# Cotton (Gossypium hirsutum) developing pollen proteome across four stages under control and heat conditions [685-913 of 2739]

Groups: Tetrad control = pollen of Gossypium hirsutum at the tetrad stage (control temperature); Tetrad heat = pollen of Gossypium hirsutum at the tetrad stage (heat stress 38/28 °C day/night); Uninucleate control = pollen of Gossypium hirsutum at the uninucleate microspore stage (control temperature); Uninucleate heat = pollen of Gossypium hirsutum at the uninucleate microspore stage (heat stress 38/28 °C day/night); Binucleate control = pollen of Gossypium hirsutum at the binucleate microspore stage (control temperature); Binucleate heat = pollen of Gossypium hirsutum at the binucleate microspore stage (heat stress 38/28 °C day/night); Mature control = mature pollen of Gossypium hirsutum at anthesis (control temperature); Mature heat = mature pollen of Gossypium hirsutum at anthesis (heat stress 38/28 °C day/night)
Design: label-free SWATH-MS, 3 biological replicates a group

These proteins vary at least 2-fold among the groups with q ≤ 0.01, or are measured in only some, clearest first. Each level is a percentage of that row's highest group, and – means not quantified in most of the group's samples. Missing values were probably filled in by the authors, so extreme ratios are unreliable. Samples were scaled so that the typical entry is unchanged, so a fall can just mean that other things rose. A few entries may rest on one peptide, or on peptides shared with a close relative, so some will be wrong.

id	protein_name	Tetrad control	Tetrad heat	Uninucleate control	Uninucleate heat	Binucleate control	Binucleate heat	Mature control	Mature heat
LOC107949754	non-specific serine/threonine protein kinase	2	4	5	5	31	27	100	61
LOC107897036	Glyceraldehyde-3-phosphate dehydrogenase	3	6	4	6	26	17	100	82
LOC107949631	Alpha-mannosidase	8	4	10	9	48	40	100	93
LOC107895202	Histone H2A	100	68	23	19	15	11	4	2
LOC107941697	CBM20 domain-containing protein	5	8	12	7	100	88	94	81
LOC107900472	Heat shock protein 70	91	65	97	100	67	56	10	6
A0A1U8NEF9		100	89	63	76	35	36	10	9
LOC107935704	DNA sliding clamp PCNA	77	100	69	72	51	41	8	11
LOC107891252	Riboflavin synthase isoform X3	63	50	100	86	92	70	14	13
LOC107946782	phosphomevalonate kinase	28	28	90	100	43	48	5	4
LOC107911232	Lamin-like protein	49	17	20	11	100	19	4	<1
LOC107928402	26S proteasome non-ATPase regulatory subunit 8 homolog A	42	43	100	96	25	36	9	4
LOC107946459	Protein decapping 5 isoform X2	100	71	45	33	10	10	7	10
LOC107943055	Haloacid dehalogenase-like hydrolase domain-containing protein Sgpp isoform X2	16	10	11	10	38	36	100	98
LMWHSP7	17.3 kDa class I heat shock protein-like	78	100	8	30	5	24	5	3
LOC107915088	Major pollen allergen Bet v 1-E	77	37	100	49	98	60	1	6
LOC107940742	Beta-xylosidase/alpha-L-arabinofuranosidase 2	100	54	42	34	49	24	11	8
A0A1U8P1T2		3	2	2	5	4	8	100	85
LOC107960377	Biotin carboxyl carrier protein of acetyl-CoA carboxylase	100	50	64	48	4	5	5	6
LOC107888145	Protein LURP-one-related 10	62	100	31	38	1	7	14	8
LOC107910300	Dolichyl-diphosphooligosaccharide--protein glycosyltransferase subunit 1	71	100	70	100	27	51	7	6
LOC107914045	Dihydrolipoamide acetyltransferase component of pyruvate dehydrogenase complex	56	44	100	81	31	36	12	10
LOC107900663	(+)-lariciresinol reductase	14	<1	83	100	19	20	3	3
LOC107910310	3-oxo-Delta(4,5)-steroid 5-beta-reductase	3	4	3	6	14	12	100	71
LOC107930937	Acyl-CoA-binding domain-containing protein 4	9	8	11	10	27	20	79	100
ADF2	Actin depolymerizing factor 2	87	63	53	41	100	67	9	11
LOC107889104	Phosphotransferase	7	3	11	10	20	25	100	70
LOC107890605	Plastid lipid-associated protein 3, chloroplastic	74	52	100	64	87	71	6	8
LOC107936698	Oxalate--CoA ligase	6	7	15	12	100	67	24	22
A0A1U8NJ39		11	7	8	8	6	6	100	97
LOC107891005	Uncharacterized protein isoform X1	100	61	18	17	4	<1	4	3
LOC107886024	Universal stress protein PHOS34	100	69	68	64	59	86	6	3
A0A1U8KP81		100	48	34	14	9	4	6	6
LOC107946921	pyruvate decarboxylase	5	4	5	4	8	10	95	100
LOC107950606	Transmembrane protein	4	3	12	8	21	22	100	85
LOC107942653	Exocyst complex component SEC10b isoform X1	10	11	11	5	16	15	100	99
A0A1U8MZI6		52	58	100	98	54	58	12	13
LOC107934324	mitochondrial processing peptidase	4	3	7	4	25	26	100	72
LOC107926532	Glucose-6-phosphate 1-dehydrogenase	10	14	74	100	20	25	6	13
LOC107961710	peptidylprolyl isomerase	17	9	100	61	26	29	5	6
LOC107960000	Clathrin light chain	100	71	58	40	28	20	7	10
LOC107939164	Transmembrane 9 superfamily member	2	2	3	2	11	10	100	99
LOC107897828	Heat shock cognate 70 kDa protein 2	3	3	2	4	8	5	89	100
LOC107915288	Pectinesterase inhibitor domain-containing protein	4	4	1	3	5	9	96	100
LOC107896446	Annexin	6	5	100	20	3	2	5	2
LOC107922384	Sphingosine-1-phosphate lyase	4	11	14	31	71	100	16	32
LOC107906582	Ras-related protein Rab11C	32	29	79	100	69	93	6	6
LOC107942491	16 kDa phloem protein 1	32	11	100	91	5	8	15	13
LOC107900679	Methyltransferase	2	5	2	6	8	10	100	72
LOC107892361	Mitochondrial outer membrane protein porin of 34 kDa	100	73	48	39	28	22	14	8
LOC107954366	ATP-dependent Clp protease proteolytic subunit	100	54	30	42	12	13	9	6
LOC107959735	DEAD-box ATP-dependent RNA helicase 53, mitochondrial	100	79	18	27	17	9	7	8
A0A1U8LSQ1		2	8	9	5	11	28	100	65
LOC107886394	Lon protease homolog 2, peroxisomal	1	2	2	3	17	18	86	100
LOC107886685	Mg-protoporphyrin IX chelatase	46	45	66	83	77	100	16	11
LOC107961868	Acyl carrier protein	11	12	24	23	100	83	7	7
LOC107937143	Superoxide dismutase [Cu-Zn]	18	21	20	25	100	28	6	4
LOC107930277	Protein BOBBER 1	100	71	52	48	27	31	13	12
LOC107920535	DUF6817 domain-containing protein	8	15	38	24	100	55	76	72
A0A1U8IZT3		100	72	30	25	29	24	11	13
LOC107915794	Glycine-rich RNA-binding protein RZ1C	100	72	28	26	12	12	7	7
LOC107902893	phosphoglycerate mutase (2,3-diphosphoglycerate-independent)	4	5	8	5	8	11	100	90
LOC107901495	PITH domain-containing protein 1	35	24	32	28	100	55	11	14
A0A1U8J9T6		4	34	21	24	75	79	97	100
LOC107888550	Alpha-1,4 glucan phosphorylase	3	7	8	2	28	15	100	80
A0A1U8M0V9		10	30	23	40	47	58	100	89
LOC107939201	Sodium/calcium exchanger NCL	5	4	4	6	14	25	98	100
A0A1U8I191		9	10	35	36	37	49	100	97
A0A1U8JAP2		23	2	17	54	100	75	27	18
LOC107958855	17.3 kDa class II heat shock protein	89	100	47	48	9	13	6	14
LOC107951002	Acyl-[acyl-carrier-protein] desaturase	68	43	18	18	13	8	74	100
LOC107932396	Serine/threonine-protein phosphatase 2A 65 kDa regulatory subunit A beta isoform-like	4	5	13	5	24	27	100	78
LOC107901159	Profilin	86	61	79	61	97	100	12	10
LOC107903514	NAD(P)H dehydrogenase (quinone)	10	7	21	12	100	65	36	45
LOC107922009	AT-hook motif nuclear-localized protein	82	100	51	38	10	18	1	17
LOC107934430	Glycine-rich RNA-binding protein 2, mitochondrial	100	30	28	13	16	8	12	8
LOC107963854	Gamma-interferon-responsive lysosomal thiol protein	1	2	2	6	24	27	100	43
LOC107921814	LOW QUALITY PROTEIN: acetyl-CoA carboxylase 1	5	8	100	68	9	6	6	8
LOC107916706	Triosephosphate isomerase, chloroplastic isoform X1	29	27	36	30	100	52	8	3
LOC107911742	V-type proton ATPase subunit C	10	15	5	16	44	56	46	100
LOC107922579	THO complex subunit 4D	100	98	40	41	24	21	6	10
LOC107932255	O-acyltransferase	6	9	3	14	8	34	100	86
CAD5	cinnamyl-alcohol dehydrogenase	14	14	13	13	36	40	100	83
APY2	apyrase	13	17	14	14	33	30	100	96
LOC107898581	Annexin	56	47	51	49	70	100	6	5
LOC107939223	Pinin	100	63	37	26	21	12	7	12
A0A2L0P0Q0		28	29	100	72	37	28	16	8
A0A1U8IKN9		12	9	77	100	86	78	53	57
LOC107962001	Aminomethyltransferase	17	10	5	2	17	8	100	85
LOC107899167	Flowering locus K homology domain isoform X2	100	56	38	14	14	11	12	7
LOC107908997	Pyruvate kinase	42	59	70	100	51	68	10	10
LOC107896221	Nascent polypeptide-associated complex subunit alpha-like protein 1	100	74	48	57	37	42	7	5
LOC107926193	ABC transporter G family member 26 isoform X1	3	9	54	100	5	4	5	4
LOC107928399	2,4-dienoyl-CoA reductase [(3E)-enoyl-CoA-producing]	7	7	9	16	70	100	7	7
A0A1U8PSM6		2	5	7	6	4	53	46	100
LOC107908928	Guanosine nucleotide diphosphate dissociation inhibitor	18	20	6	4	10	19	78	100
LOC107910246	14-3-3-like protein B	100	77	93	68	66	75	10	14
LOC107888160	Outer envelope pore protein 24B, chloroplastic isoform X2	3	4	10	4	13	16	88	100
A0A1U8L6B6		6	3	6	8	5	9	100	87
LOC107932790	Lactoylglutathione lyase	21	18	20	25	100	49	11	11
LOC107908127	Acetate/butyrate--CoA ligase AAE7, peroxisomal	4	10	4	4	2	8	100	96
LOC107932668	Protein FERTILITY RESTORER RF2, mitochondrial isoform X1	100	70	55	74	21	24	5	26
LOC107896771	Stromal 70 kDa heat shock-related protein, chloroplastic	100	72	76	51	44	50	13	15
LOC107939882	Protein transport protein SEC13 homolog B	100	61	89	72	46	46	16	15
rpl14	Large ribosomal subunit protein uL14c	100	70	43	37	23	17	7	18
LOC107920932	glucan endo-1,3-beta-D-glucosidase	2	2	5	12	100	46	36	36
LOC107920209	Diphosphomevalonate decarboxylase	77	96	91	100	50	54	17	12
LOC107904077	Adenosine kinase	16	16	23	16	100	61	66	68
LOC107903899	3-oxoacyl-[acyl-carrier-protein] reductase	60	51	100	87	32	36	16	15
atpA	ATP synthase subunit alpha, chloroplastic	100	69	36	34	21	18	21	8
LOC107889268	Protein groES	100	66	49	35	22	32	10	11
LOC107936134	Importin subunit alpha	31	44	69	70	65	100	7	2
LOC107936148	Prefoldin subunit 3	78	55	100	70	36	42	13	10
LOC107912958	Protein LUTEIN DEFICIENT 5, chloroplastic	3	15	75	100	71	58	49	18
LOC107920020	Zeta-carotene desaturase	11	20	46	100	29	31	2	23
LOC107918117	DnaJ homolog subfamily B member 13	20	36	23	100	8	46	4	33
LOC107926496	Succinate dehydrogenase [ubiquinone] iron-sulfur subunit, mitochondrial	22	11	22	20	25	23	96	100
LOC107945122	Proline iminopeptidase	98	67	94	84	100	64	17	15
LOC107899632	Glutathione S-transferase	4	2	35	45	98	100	10	23
LOC107959767	Carboxypeptidase	78	51	100	82	22	13	9	6
LOC107900728	Protein LIM1	100	61	19	26	6	2	41	4
A0A1U8N0R3		8	20	34	57	63	100	77	70
LOC107898351	CBM20 domain-containing protein	13	5	6	9	90	90	100	79
LOC107901787	beta-glucosidase	14	10	40	21	100	47	87	66
LOC107943924	14-3-3-like protein	44	33	17	14	11	13	83	100
LOC107955772	Serine/threonine-protein phosphatase 4 regulatory subunit 2 isoform X1	100	73	95	69	46	34	17	12
LOC107889001	Epoxide hydrolase A	18	41	58	60	100	77	11	5
LOC107914601	Acyl-[acyl-carrier-protein] desaturase	100	93	82	86	43	43	15	13
LOC107899755	Annexin	15	11	6	4	25	33	100	75
LOC107906261	RuBisCO large subunit-binding protein subunit alpha	23	23	92	68	97	100	7	7
LOC107937026	Small ribosomal subunit protein bS18c	100	49	29	20	23	16	11	7
A0A1U8K8P7		73	100	53	69	26	29	9	5
A0A1U8JGV1		100	48	51	42	28	23	7	7
LOC107962433	phosphoglycerate mutase (2,3-diphosphoglycerate-dependent)	100	60	37	52	6	7	19	8
LOC107917888	Aldehyde dehydrogenase	24	15	22	10	36	34	85	100
LOC107905565	Sterol carrier protein 2	15	5	70	44	42	74	71	100
LOC107954857	2-oxoglutarate-dependent dioxygenase DAO	49	21	75	64	100	78	11	14
LOC107920143	Zinc finger CCCH domain-containing protein 37 isoform X1	100	77	37	42	9	16	4	5
LOC107906513	Pyridoxal 5'-phosphate synthase-like subunit PDX1.2	94	100	69	71	12	17	20	9
LOC107928094	UDP-glucose 4,6-dehydratase	13	23	73	77	8	100	<1	4
LOC107949226	Cellulose synthase-like protein D4 isoform X2	6	4	8	6	6	6	100	93
LOC107906191	L-ascorbate peroxidase	33	13	100	76	37	23	3	5
LOC107943609	Uncharacterized protein LOC107943609	100	66	10	20	8	7	4	14
A0A1U8KQB3		23	21	14	12	33	23	100	95
A0A1U8P8J5		51	100	12	25	15	21	6	8
A0A1U8PSC0		9	4	3	2	3	5	98	100
LOC107936782	Replication protein A 14 kDa subunit B	100	53	12	22	7	4	3	5
A0A1U8P135		74	100	64	88	62	69	16	19
LOC107902058	Pre-mRNA-splicing factor SPF27 homolog isoform X2	100	65	49	38	26	19	5	13
LOC107911924	Cytochrome P450 704C1	3	3	3	3	100	72	11	14
A0A1U8M168		10	22	21	29	44	51	77	100
LOC107914586	Geranylgeranyl pyrophosphate synthase, chloroplastic isoform X1	42	5	49	32	100	37	68	68
LOC107955141	Uncharacterized protein At2g39795, mitochondrial	100	50	56	42	22	18	8	6
LOC107959679	V-type proton ATPase subunit D-like	28	21	17	18	48	51	95	100
LOC107952026	Thioredoxin M-type, chloroplastic	11	7	49	29	100	53	15	11
LOC107901226	Phosphatidylinositol/phosphatidylcholine transfer protein SFH12 isoform X2	4	3	5	4	10	3	90	100
LOC107887968	Protein AGENET DOMAIN (AGD)-CONTAINING P1	100	39	58	48	5	7	17	9
LOC107953939	Protein DJ-1 homolog D	6	3	10	7	15	30	100	82
LOC107896860	U2 small nuclear ribonucleoprotein A	100	97	31	32	21	18	18	16
LOC107902197	Sulfotransferase	100	99	74	76	37	33	12	22
A0A1U8MSF4		29	29	39	64	90	100	7	7
LOC107913702	Protein DEFECTIVE IN EXINE FORMATION 1	100	63	64	61	31	25	10	9
LOC107918101	alcohol dehydrogenase	4	3	13	14	100	57	6	30
LOC107953985	Chloroplast envelope quinone oxidoreductase homolog	87	69	55	56	77	100	10	18
LOC107949690	Glutamate dehydrogenase	56	56	99	81	97	100	13	4
atpB	ATP synthase subunit beta, chloroplastic	100	55	32	31	30	21	6	5
LOC107899179	GDSL esterase/lipase LTL1	33	9	100	21	16	2	4	4
LOC107915089	Major pollen allergen Bet v 1-A	28	<1	72	15	100	44	3	7
LOC107906140	RuBisCO large subunit-binding protein subunit beta, chloroplastic	93	100	73	77	65	54	18	13
A0A1U8LJH0		15	13	12	12	27	25	100	60
LOC107903915	Aconitate hydratase	18	17	30	22	56	56	91	100
LOC107895146	Uncharacterized protein isoform X1	12	8	9	8	8	10	75	100
LOC107946630	Ribonuclease	5	2	5	3	16	11	100	15
LOC107898675	Protein OSB3, chloroplastic/mitochondrial	100	59	15	15	14	9	9	9
A0A1U8P8V4		100	51	42	34	23	12	11	3
LOC107957864	Large ribosomal subunit protein mL53	100	48	34	20	23	21	15	5
LOC107945558	Palmitoyl-protein thioesterase 1	100	82	82	36	21	14	33	31
LOC107924369	Uridine kinase C227.14 isoform X4	100	69	67	53	31	28	17	13
LOC107940645	inorganic diphosphatase	100	73	33	34	37	29	15	2
LOC107937085	COBW domain-containing protein 1 isoform X1	71	70	96	80	97	100	12	16
LOC107924626	Binding partner of ACD11 1	49	25	15	31	67	100	10	6
LOC107931157	Probable calcium-binding protein CML21	11	6	37	30	32	21	100	76
LOC107905348	Pyruvate kinase	10	14	12	13	31	30	100	72
LOC107948709	Uncharacterized protein	7	9	12	14	21	31	100	82
LOC107900603	aldehyde dehydrogenase (NAD(+))	11	10	23	22	78	100	19	17
LOC107946743	AT-hook motif nuclear-localized protein	100	98	39	38	8	5	4	8
LOC107958148	Cysteine proteinase RD21A	3	11	49	14	100	25	21	31
LOC107929398	GTP-binding protein YPTM2	48	43	75	74	100	73	8	8
LOC107937572	L-ascorbate oxidase homolog	6	3	9	30	100	61	11	10
LOC107933295	Biotin carboxyl carrier protein of acetyl-CoA carboxylase 2, chloroplastic isoform X1	68	43	100	84	19	15	11	11
LOC107903864	Glycine-rich protein	100	59	70	41	30	22	12	20
LOC107889725	Protein CANDIDATE G-PROTEIN COUPLED RECEPTOR 7	6	59	47	67	52	59	100	83
LOC107934307	K(+) efflux antiporter 2, chloroplastic	42	100	17	25	14	11	19	25
LOC107914565	Mitochondrial Rho GTPase	11	38	42	38	60	60	83	100
LOC107903965	Uncharacterized protein	15	3	12	10	35	22	93	100
CCR4	cinnamoyl-CoA reductase	3	2	40	94	14	17	85	100
LOC107960269	Hydrolase C777.06c	18	12	42	30	30	26	100	88
A0A1U8LWB2		18	17	16	15	39	41	86	100
LOC107950214	DNA sliding clamp PCNA	92	100	70	71	52	38	6	10
A4GXB7	Sucrose transporter 1	7	3	10	8	9	16	100	72
LOC107959505	Flavonol synthase/flavanone 3-hydroxylase isoform X1	4	4	75	100	13	2	17	7
LOC107913284	Mitochondrial outer membrane protein porin 2	25	26	13	10	28	34	84	100
LOC107936906	GDP-mannose 3,5-epimerase 2	100	55	60	51	43	37	14	3
LOC107912664	3-hydroxyisobutyryl-CoA hydrolase	6	10	55	100	17	20	4	2
LOC107913084	glucose-6-phosphate 1-epimerase	22	19	20	27	72	55	95	100
LOC107960407	Outer envelope pore protein 24A, chloroplastic	100	79	69	62	68	52	5	6
A0A1U8N6C2		20	20	13	23	23	29	95	100
LOC107898405	inositol-3-phosphate synthase	100	73	43	23	24	11	6	6
LOC107917403	Desiccation-related protein PCC13-62	55	69	100	37	14	10	3	6
LOC107945525	PLAT domain-containing protein 3 isoform X1	46	36	62	42	100	72	11	11
LOC107962707	Acid phosphatase 1	33	21	21	17	41	23	100	92
LOC107905415	Outer envelope pore protein 24A, chloroplastic	100	75	53	59	47	49	6	4
LOC107897068	Malate dehydrogenase	100	22	64	30	42	27	5	5
LOC107962876	Glycine cleavage system P protein	14	19	15	15	27	28	91	100
Q6VAF4	Tubulin beta-9 chain	18	53	41	23	81	100	8	18
LOC107892865	NADPH-dependent aldo-keto reductase, chloroplastic	12	5	70	80	100	93	23	40
LOC107945917	Protein SLOW GREEN 1, chloroplastic	100	49	56	67	6	25	8	6
LOC107917767	Uncharacterized protein isoform X1	12	18	16	25	85	100	7	10
A0A1U8JEW0		22	21	17	15	41	49	91	100
LOC107941590	Metacaspase-9	7	5	100	54	12	12	4	3
A0A1U8HT19		4	4	9	4	17	16	100	92
LOC107892007	PI-PLC X domain-containing protein At5g67130 isoform X1	3	6	29	30	100	47	12	17
LOC107889155	Elongation factor 1-beta 2	74	61	100	73	43	44	4	28
LOC107904279	Glycerol-3-phosphate dehydrogenase	6	8	21	45	29	44	100	85
LOC107923704	Mitochondrial phosphate carrier protein 3, mitochondrial	8	6	2	4	24	21	100	73
LOC107905797	Phosphotransferase	5	4	8	4	25	17	100	60
LOC107924650	DNA replication licensing factor MCM7	44	100	13	17	12	7	7	6
LOC107959531	Small ribosomal subunit protein cS22	100	49	17	18	16	10	14	6
LOC107891891	Probable peroxygenase 3 isoform X1	11	11	8	3	49	44	88	100